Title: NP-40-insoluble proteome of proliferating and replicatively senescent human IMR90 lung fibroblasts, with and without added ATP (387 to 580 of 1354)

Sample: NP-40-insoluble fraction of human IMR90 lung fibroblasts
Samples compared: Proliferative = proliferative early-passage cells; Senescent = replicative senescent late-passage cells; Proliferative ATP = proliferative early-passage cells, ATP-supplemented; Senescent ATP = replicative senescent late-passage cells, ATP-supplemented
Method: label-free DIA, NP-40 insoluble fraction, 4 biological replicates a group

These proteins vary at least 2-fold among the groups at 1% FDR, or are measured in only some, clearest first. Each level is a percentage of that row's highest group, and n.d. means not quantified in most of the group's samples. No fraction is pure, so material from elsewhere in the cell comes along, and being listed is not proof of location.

symbol,accession,protein,Proliferative,Senescent,Proliferative ATP,Senescent ATP
DCN,P07585,Decorin,54,100,29,48
HNRNPA2B1,P22626,Heterogeneous nuclear ribonucleoproteins A2/B1,100,71,46,28
TOP2A,P11388,DNA topoisomerase 2-alpha,100,45,84,37
ATP5F1B,P06576,"ATP synthase F(1) complex subunit beta, mitochondrial",73,100,25,60
NT5DC1,Q5TFE4,5'-nucleotidase domain-containing protein 1,34,34,88,100
MRPL43,Q8N983,Large ribosomal subunit protein mL43,33,62,87,100
DBT,P11182,"Lipoamide acyltransferase component of branched-chain alpha-keto acid dehydrogenase complex, mitochondrial",42,68,63,100
MICU3,Q86XE3,"Calcium uptake protein 3, mitochondrial",68,100,38,46
LGALS3,P17931,Galectin-3,52,100,30,68
BPNT1,O95861,"3'(2'),5'-bisphosphate nucleotidase 1",41,40,94,100
NDUFA13,Q9P0J0,NADH dehydrogenase [ubiquinone] 1 alpha subcomplex subunit 13,58,100,29,55
HPF1,Q9NWY4,Histone PARylation factor 1,29,24,100,60
COL6A2,P12110,Collagen alpha-2(VI) chain,52,100,32,67
PLOD1,Q02809,"Procollagen-lysine,2-oxoglutarate 5-dioxygenase 1",76,100,40,62
DECR2,Q9NUI1,"Peroxisomal 2,4-dienoyl-CoA reductase [(3E)-enoyl-CoA-producing]",53,100,42,79
VPS29,Q9UBQ0,Vacuolar protein sorting-associated protein 29,35,52,70,100
DGAT1,O75907,Diacylglycerol O-acyltransferase 1,68,100,27,46
EMC2,Q15006,ER membrane protein complex subunit 2,78,100,32,51
STARD5,Q9NSY2,StAR-related lipid transfer protein 5,n.d.,33,49,100
TPX2,Q9ULW0,Targeting protein for Xklp2,79,32,100,21
ARF5,P84085,ADP-ribosylation factor 5,36,42,81,100
ALDH4A1,P30038,"Delta-1-pyrroline-5-carboxylate dehydrogenase, mitochondrial",35,61,60,100
LBR,Q14739,Delta(14)-sterol reductase LBR,100,50,83,43
SNRPE,P62304,Small nuclear ribonucleoprotein E,86,100,46,38
STT3A,P46977,Dolichyl-diphosphooligosaccharide--protein glycosyltransferase subunit STT3A,87,100,39,50
MRPL42,Q9Y6G3,Large ribosomal subunit protein mL42,32,46,70,100
MTPN,P58546,Myotrophin,28,43,85,100
TMOD2,Q9NZR1,Tropomodulin-2,81,100,35,45
HAUS1,Q96CS2,HAUS augmin-like complex subunit 1,90,19,100,50
LIPA,P38571,Lysosomal acid lipase/cholesteryl ester hydrolase,39,75,45,100
CD2BP2,O95400,CD2 antigen cytoplasmic tail-binding protein 2,100,86,51,44
HMGB1,P09429,High mobility group protein B1,48,29,100,84
BAG2,O95816,BAG family molecular chaperone regulator 2,48,100,39,62
CS,O75390,"Citrate synthase, mitochondrial",37,100,43,93
PLGRKT,Q9HBL7,Plasminogen receptor (KT),74,100,21,62
SERPINB6,P35237,Serpin B6,37,52,79,100
STEAP2,Q8NFT2,Metalloreductase STEAP2,100,38,90,43
CYFIP2,Q96F07,Cytoplasmic FMR1-interacting protein 2,36,74,52,100
AUH,Q13825,"Methylglutaconyl-CoA hydratase, mitochondrial",39,44,68,100
PCDHGA11,Q9Y5H2,Protocadherin gamma-A11,100,42,86,30
COL12A1,Q99715,Collagen alpha-1(XII) chain,99,100,46,52
PLPP1,O14494,Phospholipid phosphatase 1,53,100,36,54
APCDD1L,Q8NCL9,Protein APCDD1-like,100,52,81,38
SEC63,Q9UGP8,Translocation protein SEC63 homolog,86,100,43,54
ALDH6A1,Q02252,"Methylmalonate-semialdehyde/malonate-semialdehyde dehydrogenase [acylating], mitochondrial",47,94,47,100
WARS1,P23381,"Tryptophan--tRNA ligase, cytoplasmic",39,43,86,100
MUS81,Q96NY9,Structure-specific endonuclease subunit MUS81,100,43,92,41
WASHC4,Q2M389,WASH complex subunit 4,42,54,74,100
ANP32A,P39687,Acidic leucine-rich nuclear phosphoprotein 32 family member A,100,65,45,30
SH2D4A,Q9H788,SH2 domain-containing protein 4A,42,53,82,100
NDUFB8,O95169,"NADH dehydrogenase [ubiquinone] 1 beta subcomplex subunit 8, mitochondrial",48,100,23,51
ERGIC2,Q96RQ1,Endoplasmic reticulum-Golgi intermediate compartment protein 2,86,100,37,56
SNRPC,P09234,U1 small nuclear ribonucleoprotein C,100,87,19,40
CA12,O43570,Carbonic anhydrase 12,100,54,80,32
CTSA,P10619,Lysosomal protective protein,59,100,35,73
SPON2,Q9BUD6,Spondin-2,34,91,40,100
ANXA1,P04083,Annexin A1,34,56,65,100
YARS1,P54577,"Tyrosine--tRNA ligase, cytoplasmic",41,47,81,100
SHCBP1,Q8NEM2,SHC SH2 domain-binding protein 1,100,47,100,46
RIF1,Q5UIP0,Telomere-associated protein RIF1,100,44,96,44
NDUFS1,P28331,"NADH-ubiquinone oxidoreductase 75 kDa subunit, mitochondrial",75,100,36,58
TMTC1,F8VTQ9,Protein O-mannosyl-transferase TMTC1,47,100,40,92
NDUFB6,O95139,NADH dehydrogenase [ubiquinone] 1 beta subcomplex subunit 6,45,100,21,51
PAF1,Q8N7H5,RNA polymerase II-associated factor 1 homolog,100,72,57,39
RTL8C,A6ZKI3,Retrotransposon Gag-like protein 8C,34,60,66,100
SIRT1,Q96EB6,NAD-dependent protein deacetylase sirtuin-1,81,42,100,50
STOM,P27105,Stomatin,65,100,42,71
EMC3,Q9P0I2,ER membrane protein complex subunit 3,82,100,35,54
SCCPDH,Q8NBX0,Saccharopine dehydrogenase-like oxidoreductase,74,100,29,55
B3GALT6,Q96L58,"Beta-1,3-galactosyltransferase 6",80,100,47,62
FAM210B,Q96KR6,"Protein FAM210B, mitochondrial",47,100,24,41
PCMTD1,Q96MG8,Protein-L-isoaspartate O-methyltransferase domain-containing protein 1,40,73,55,100
ERO1A,Q96HE7,ERO1-like protein alpha,40,100,42,90
RECK,O95980,Reversion-inducing cysteine-rich protein with Kazal motifs,64,100,38,73
POLD3,Q15054,DNA polymerase delta subunit 3,87,46,100,53
CHMP5,Q9NZZ3,Charged multivesicular body protein 5,17,76,15,100
NDUFB10,O96000,NADH dehydrogenase [ubiquinone] 1 beta subcomplex subunit 10,55,100,24,56
PPIB,P23284,Peptidyl-prolyl cis-trans isomerase B,68,100,33,57
SERBP1,Q8NC51,SERPINE1 mRNA-binding protein 1,79,100,26,28
MECP2,P51608,Methyl-CpG-binding protein 2,56,100,27,42
NDUFS2,O75306,"NADH dehydrogenase [ubiquinone] iron-sulfur protein 2, mitochondrial",63,100,35,55
SYNE2,Q8WXH0,Nesprin-2,100,48,90,40
SFXN3,Q9BWM7,Sideroflexin-3,61,100,32,58
AIDA,Q96BJ3,"Axin interactor, dorsalization-associated protein",43,44,96,100
CIRBP,Q14011,Cold-inducible RNA-binding protein,86,100,34,30
NAA40,Q86UY6,N-alpha-acetyltransferase 40,58,45,100,93
LARP6,Q9BRS8,La-related protein 6,42,49,78,100
IFT27,Q9BW83,Intraflagellar transport protein 27 homolog,46,60,81,100
IGF2R,P11717,Cation-independent mannose-6-phosphate receptor,84,100,48,62
SNRNP70,P08621,U1 small nuclear ribonucleoprotein 70 kDa,100,70,41,24
HMGCR,P04035,3-hydroxy-3-methylglutaryl-coenzyme A reductase,100,53,94,45
MTCH2,Q9Y6C9,Mitochondrial carrier homolog 2,64,100,28,54
H1-1,Q02539,Histone H1.1,100,41,73,29
PSAT1,Q9Y617,Phosphoserine aminotransferase,41,60,77,100
SSRP1,Q08945,FACT complex subunit SSRP1,100,60,71,41
NME4,O00746,"Nucleoside diphosphate kinase, mitochondrial",82,100,31,59
MVP,Q14764,Major vault protein,56,100,44,73
OLA1,Q9NTK5,Obg-like ATPase 1,42,60,84,100
SRRM1,Q8IYB3,Serine/arginine repetitive matrix protein 1,100,65,19,37
SDC1,P18827,Syndecan-1,100,50,73,27
TERF2,Q15554,Telomeric repeat-binding factor 2,71,39,100,77
DUSP3,P51452,Dual specificity protein phosphatase 3,36,77,55,100
EPB41L1,A0A1B0GTW6,Erythrocyte membrane protein band 4.1 like 1,38,66,58,100
PEA15,Q15121,Astrocytic phosphoprotein PEA-15,39,91,74,100
ME2,P23368,"NAD-dependent malic enzyme, mitochondrial",63,100,37,58
IDH1,O75874,Isocitrate dehydrogenase [NADP] cytoplasmic,37,41,76,100
ACSS2,Q9NR19,"Acetyl-coenzyme A synthetase, cytoplasmic",43,45,84,100
MRPL51,Q4U2R6,Large ribosomal subunit protein mL51,29,49,75,100
POLR2G,P62487,DNA-directed RNA polymerase II subunit RPB7,49,40,100,80
RDH10,Q8IZV5,Retinol dehydrogenase 10,49,100,45,93
GPR155,Q7Z3F1,Lysosomal cholesterol signaling protein,44,100,42,97
CAMSAP1,Q5T5Y3,Calmodulin-regulated spectrin-associated protein 1,48,40,100,81
WFS1,O76024,Wolframin,36,57,68,100
LAMB1,P07942,Laminin subunit beta-1,47,100,35,75
CMTR1,Q8N1G2,Cap-specific mRNA (nucleoside-2'-O-)-methyltransferase 1,46,32,100,69
AKAP12,Q02952,A-kinase anchor protein 12,88,39,100,36
CBS,P35520,Cystathionine beta-synthase,39,56,77,100
GPATCH11,Q8N954,G patch domain-containing protein 11,93,38,100,70
MSH6,P52701,DNA mismatch repair protein Msh6,94,46,100,53
CHTF18,Q8WVB6,Chromosome transmission fidelity protein 18 homolog,100,45,99,45
NUDT19,A8MXV4,Acyl-coenzyme A diphosphatase NUDT19,37,57,61,100
SLC67A1,Q96BI1,Solute carrier family 67 member A1,40,76,56,100
SUB1,P53999,Activated RNA polymerase II transcriptional coactivator p15,67,100,36,38
SH3GLB2,Q9NR46,Endophilin-B2,48,53,89,100
RTTN,Q86VV8,Rotatin,100,46,86,43
PBXIP1,Q96AQ6,Pre-B-cell leukemia transcription factor-interacting protein 1,61,100,42,66
SCAI,Q8N9R8,Protein SCAI,93,100,38,40
CDC25C,P30307,M-phase inducer phosphatase 3,100,37,99,40
TMPO,P42166,"Lamina-associated polypeptide 2, isoform alpha",100,46,100,45
ACAD11,Q709F0,Acyl-CoA dehydrogenase family member 11,53,100,43,83
PARP1,P09874,Poly [ADP-ribose] polymerase 1,67,49,100,64
NDUFB4,O95168,NADH dehydrogenase [ubiquinone] 1 beta subcomplex subunit 4,46,100,27,53
ABCA1,A0A7I2V5U0,P-type phospholipid transporter,48,100,49,98
QDPR,P09417,Dihydropteridine reductase,35,53,77,100
PATZ1,Q9HBE1,"POZ-, AT hook-, and zinc finger-containing protein 1",100,50,82,41
LEO1,Q8WVC0,RNA polymerase-associated protein LEO1,100,69,58,39
SF3B4,Q15427,Splicing factor 3B subunit 4,100,75,55,34
HDAC5,Q9UQL6,Histone deacetylase 5,70,38,100,38
IKBIP,Q70UQ0,Inhibitor of nuclear factor kappa-B kinase-interacting protein,85,100,30,50
SEC11A,P67812,Signal peptidase complex catalytic subunit SEC11A,86,100,30,52
G3BP1,Q13283,Ras GTPase-activating protein-binding protein 1,56,48,100,88
TRPV2,Q9Y5S1,Transient receptor potential cation channel subfamily V member 2,100,95,46,56
OGDH,Q02218,2-oxoglutarate dehydrogenase complex component E1,53,100,45,91
SNRPD2,P62316,Small nuclear ribonucleoprotein Sm D2,81,100,47,41
EXOSC5,Q9NQT4,Exosome complex component RRP46,63,39,100,61
CSTB,P04080,Cystatin-B,33,100,51,82
JADE1,Q6IE81,Protein Jade-1,99,35,100,42
RHBDD2,Q6NTF9,Rhomboid domain-containing protein 2,77,100,40,66
OGFOD1,Q8N543,Prolyl 3-hydroxylase OGFOD1,29,27,100,66
POLD2,P49005,DNA polymerase delta subunit 2,100,48,95,51
ABHD14B,Q96IU4,Putative protein-lysine deacylase ABHD14B,36,72,57,100
ETFA,P13804,"Electron transfer flavoprotein subunit alpha, mitochondrial",44,73,57,100
FKBP11,Q9NYL4,Peptidyl-prolyl cis-trans isomerase FKBP11,100,91,35,41
FAM20B,O75063,Glycosaminoglycan xylosylkinase,81,100,44,52
SLC25A1,P53007,"Tricarboxylate transport protein, mitochondrial",59,100,43,73
NIT1,Q86X76,Deaminated glutathione amidase,47,64,87,100
RPLP1,P05386,Large ribosomal subunit protein P1,70,100,36,24
RFC3,P40938,Replication factor C subunit 3,100,49,91,49
ASXL1,Q8IXJ9,Polycomb group protein ASXL1,39,17,100,21
NT5E,P21589,5'-nucleotidase,62,100,47,74
TAPBP,O15533,Tapasin,70,100,37,71
SIRT5,Q9NXA8,"NAD-dependent protein deacylase sirtuin-5, mitochondrial",44,57,77,100
CALU,O43852,Calumenin,35,66,69,100
DPYSL3,Q14195,Dihydropyrimidinase-related protein 3,41,53,66,100
AKR7A2,O43488,Aflatoxin B1 aldehyde reductase member 2,39,51,72,100
ARGLU1,Q9NWB6,Arginine and glutamate-rich protein 1,100,89,41,42
COBLL1,Q53SF7,Cordon-bleu protein-like 1,79,35,100,65
RBM26,Q5T8P6,RNA-binding protein 26,75,44,100,63
PLPP3,O14495,Phospholipid phosphatase 3,100,89,53,44
COX15,Q7KZN9,Heme A synthase COX15,74,100,38,48
SPATA20,Q8TB22,Spermatogenesis-associated protein 20,56,100,46,85
HSPA8,P11142,Heat shock cognate 71 kDa protein,99,100,43,48
NIPSNAP2,O75323,Protein NipSnap homolog 2,57,100,30,72
TK2,O00142,"Thymidine kinase 2, mitochondrial",61,100,40,73
TOMM22,Q9NS69,Mitochondrial import receptor subunit TOM22 homolog,74,100,24,45
TRA2B,P62995,Transformer-2 protein homolog beta,100,84,60,44
GNPTAB,Q3T906,N-acetylglucosamine-1-phosphotransferase subunits alpha/beta,84,100,19,57
MAMDC2,Q7Z304,MAM domain-containing protein 2,46,100,30,95
MET,P08581,Hepatocyte growth factor receptor,100,48,88,39
SMARCC1,Q92922,SWI/SNF complex subunit SMARCC1,78,44,100,53
SLC17A5,Q9NRA2,Sialin,52,100,26,65
PRMT1,Q99873,Protein arginine N-methyltransferase 1,48,40,100,99
SPC25,Q9HBM1,Kinetochore protein Spc25,96,48,100,42
HGSNAT,Q68CP4,Heparan-alpha-glucosaminide N-acetyltransferase,60,100,34,73
ACIN1,E7EQT4,Apoptotic chromatin condensation inducer in the nucleus,100,78,58,42
GADD45GIP1,Q8TAE8,Large ribosomal subunit protein mL64,27,45,64,100
CERK,Q8TCT0,Ceramide kinase,100,58,86,43
SF3B3,Q15393,Splicing factor 3B subunit 3,100,79,58,48
EXOG,Q9Y2C4,"Nuclease EXOG, mitochondrial",69,100,39,51
TIMP1,P01033,Metalloproteinase inhibitor 1,56,100,45,69
HNRNPC,P07910,Heterogeneous nuclear ribonucleoproteins C1/C2,49,48,100,82
PDF,Q9HBH1,"Peptide deformylase, mitochondrial",47,65,88,100
TMEM165,Q9HC07,Putative divalent cation/proton antiporter TMEM165,76,100,31,47
FAHD2A,Q96GK7,"Oxaloacetate tautomerase FAHD2A, mitochondrial",45,68,71,100